Title: Plasma lipid profile of mice on high-fat diet with or without streptozotocin and diet reversal

Male C57BL/6 mice were fed either a 10% fat control diet or a 60% fat diet from 5 weeks of age, and some high-fat mice were given streptozotocin at 12 weeks. Streptozotocin destroys pancreatic beta cells and produces insulin-deficient diabetes. Some high-fat groups were returned to the low-fat diet at 16 weeks. Plasma was taken at 16 or 24 weeks and analysed by positive-mode reversed-phase LC-MS.

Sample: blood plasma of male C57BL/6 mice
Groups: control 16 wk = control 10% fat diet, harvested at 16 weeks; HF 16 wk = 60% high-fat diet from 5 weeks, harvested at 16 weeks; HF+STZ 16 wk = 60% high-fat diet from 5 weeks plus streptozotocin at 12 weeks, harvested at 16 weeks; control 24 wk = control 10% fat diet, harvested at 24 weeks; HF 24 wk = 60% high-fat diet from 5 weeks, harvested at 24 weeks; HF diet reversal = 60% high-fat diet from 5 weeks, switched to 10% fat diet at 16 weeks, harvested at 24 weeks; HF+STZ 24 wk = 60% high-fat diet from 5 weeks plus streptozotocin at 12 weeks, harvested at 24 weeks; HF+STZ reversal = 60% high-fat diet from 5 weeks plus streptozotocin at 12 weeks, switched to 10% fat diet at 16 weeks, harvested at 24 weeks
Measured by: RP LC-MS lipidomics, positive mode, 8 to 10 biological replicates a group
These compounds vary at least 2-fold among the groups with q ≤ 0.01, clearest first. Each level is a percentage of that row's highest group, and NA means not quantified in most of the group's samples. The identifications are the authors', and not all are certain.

metabolite,control 16 wk,HF 16 wk,HF+STZ 16 wk,control 24 wk,HF 24 wk,HF diet reversal,HF+STZ 24 wk,HF+STZ reversal
TG 48:2,100,10,13,76,24,45,19,39
TG 62:15,17,100,44,9,71,28,47,11
SM 38:1,23,90,79,27,76,29,100,19
CE 16:1,100,26,24,86,34,84,42,85
TG 64:16,18,100,45,9,88,30,57,14
TG 50:3,100,19,26,71,28,61,29,57
TG 56:3,82,13,28,64,26,60,31,100
TG 60:13,27,100,62,16,63,33,50,15
TG 58:12,24,100,68,16,56,26,63,13
SM 40:1,34,74,98,35,53,37,100,27
SM 36:2,31,100,67,31,90,36,81,24
TG 48:1,100,18,22,87,39,53,34,43
SM 40:0,28,64,75,32,60,38,100,24
TG 58:11,24,100,76,20,68,37,60,16
TG 62:14,20,100,56,14,63,32,46,19
TG 50:2,100,25,28,62,40,59,33,63
SM 39:1,30,77,91,28,59,28,100,20
TG 54:3,93,23,36,67,53,77,45,100
LPC 16:1,100,28,28,90,35,77,32,74
TG 60:14,7,100,49,9,40,20,45,9
TG 56:4,83,22,39,62,39,76,41,100
SM 38:2,25,100,77,33,68,37,97,28
TG 58:3,88,16,33,67,21,48,43,100
TG 60:12,38,100,69,24,97,47,58,27
TG 50:1,100,23,32,96,38,65,40,54
DG 44:2,17,42,19,19,100,23,55,20
TG 49:2,100,17,27,58,36,48,28,47
TG 46:2,100,18,31,82,41,52,38,39
TG 50:4,100,25,35,79,29,61,33,63
TG 58:10,33,100,81,30,79,49,74,33
TG 49:3,100,22,26,63,27,44,34,43
SM 38:4,24,89,41,18,100,25,90,22
LPE 18:0,54,84,74,42,100,56,80,37
SM 36:1,39,100,77,47,97,48,97,35
TG 51:2,100,31,35,73,36,64,51,67
TG 46:1,100,20,23,88,54,54,44,51
TG 64:15,25,82,49,18,100,42,54,19
TG 60:8,100,36,40,66,49,88,50,96
TG 62:8,100,26,30,72,32,58,20,68
SM 33:1,49,82,58,45,100,47,88,35
TG 53:3,100,29,47,67,38,67,47,94
LPC 18:3,100,51,41,74,46,65,55,51
TG 58:4,100,25,55,73,33,67,47,91
PE P-40:1,54,70,84,58,88,41,100,21
PC 39:6,37,81,60,37,100,39,78,29
CE 20:4,41,77,67,57,73,55,100,42
SM 35:2,41,93,51,38,100,47,87,38
LPC 18:1,100,44,43,79,50,79,55,77
PE P-38:3,45,78,70,54,80,48,100,45
SM 36:0,31,78,62,33,100,42,92,31
PC 38:7,40,62,44,38,100,46,81,30
TG 55:3,82,15,34,65,48,72,40,100
TG 60:11,51,100,67,36,98,68,79,32
SM 39:0,29,67,75,27,51,38,100,27
TG 56:2,100,21,45,62,35,69,42,95
PC 32:1,78,22,29,81,27,73,38,100
TG 54:2,100,27,49,85,63,75,57,88
TG 56:10,46,100,85,32,59,45,59,30
SM 37:1,45,90,71,52,90,48,100,40
TG 60:7,100,34,41,81,43,96,53,84
PC P-44:4,18,100,62,19,39,41,52,20
DG 38:4,99,33,31,60,60,79,42,100
SM 34:2,54,100,80,49,97,55,93,38
SM 38:0,45,90,100,41,79,55,85,31
SM 43:1,24,100,65,44,63,48,82,31
LPC P-20:0,100,36,38,67,47,70,43,69
SM 37:2,42,100,62,44,95,38,91,26
DG 34:3,100,22,29,65,35,47,46,46
TG 56:5,99,44,57,68,51,85,61,100
TG 58:7,99,49,51,65,56,94,54,100
LPE 16:1,100,39,23,78,37,62,48,80
DG 36:2,100,27,37,45,64,62,51,91
PE 34:1,78,30,30,85,25,69,47,100
TG 48:3,92,36,40,100,36,66,35,53
SM 40:4,43,100,59,37,80,44,89,41
LPC 18:0,53,96,80,56,94,63,100,41
PE 38:7,94,29,52,95,50,94,78,100
TG 58:6,100,41,44,89,44,89,44,89
PE 39:6,38,54,78,35,44,49,100,49
TG 58:5,100,38,49,71,42,71,42,91
LPC 17:1,100,44,38,83,57,79,49,78
TG 49:1,100,29,37,75,41,57,61,54
SM 41:1,41,77,78,44,81,49,100,44
TG 51:1,100,29,45,94,53,63,51,66
PC 44:1,14,100,68,48,56,61,83,31
PE P-40:5,59,98,74,58,100,56,99,44
DG 42:4,71,23,53,34,100,78,78,42
TG 52:0,56,39,69,41,74,32,100,39
PE 40:2,27,100,61,49,49,53,94,41
DG 40:2,67,22,35,56,37,39,100,91
TG 50:5,100,43,53,79,39,61,39,44
LPE 20:4,67,75,78,48,100,60,94,41
PE 36:5,96,35,45,82,41,93,47,100
PC 44:12,100,53,40,96,53,69,56,59
SM 40:2,42,88,88,45,72,49,100,41
TG 62:13,55,100,72,41,87,74,72,43
TG 53:2,100,40,69,100,57,78,66,71
DG 35:2,100,29,37,51,59,67,59,77
PC 36:1,21,100,56,46,59,46,75,33
SM 42:4,45,100,80,64,87,59,82,57
SM 32:0,39,52,46,61,56,43,100,28
TG 52:6,100,62,74,83,40,67,53,56
TG 40:1,51,43,48,55,100,30,81,31
TG 56:0,86,34,54,100,50,24,93,40
SM 33:2,58,87,64,60,94,36,100,47
TG 52:1,100,38,58,86,63,68,72,62
DG 40:7,100,46,74,47,40,74,64,78
SM with a 21:0 acyl chain,100,48,37,84,78,86,62,81
PE 36:2,41,67,75,55,60,47,100,57
DG 34:2,100,40,54,58,79,78,81,96
PC 46:4,37,100,71,61,59,48,46,30
TG 48:0,100,32,44,89,42,60,61,59
DG 44:1,88,53,63,59,76,68,100,32
TG 60:10,50,84,53,42,100,63,73,41
LPE 18:2,67,100,86,58,99,51,98,46
TG 54:4,82,49,59,73,63,81,75,100
TG 46:0,70,39,41,90,100,62,85,51
CE 18:1,79,48,47,54,100,66,83,72
PE 38:4,62,75,97,47,89,71,100,56
TG 44:2,99,67,74,100,99,50,85,38
DG 38:1,96,39,53,70,73,78,100,82
DG 38:6,56,71,66,39,69,53,100,44
CE 22:4,93,46,51,84,68,100,85,61
PE 35:1,100,45,43,76,50,74,68,81
DG 38:5,97,48,52,72,94,100,65,83
TG 62:12,71,85,65,48,100,85,59,60

Two opposing patterns stand out. Shorter, more saturated triacylglycerols such as TG 48:2 and TG 50:3 are highest in control mice, which fits de novo lipogenesis on a carbohydrate-rich low-fat diet. Very long, highly unsaturated triacylglycerols (TG 58–64 with 10 or more double bonds) and several sphingomyelins are highest on the high-fat diet, and in the diet-reversal groups most of them fall back toward control levels.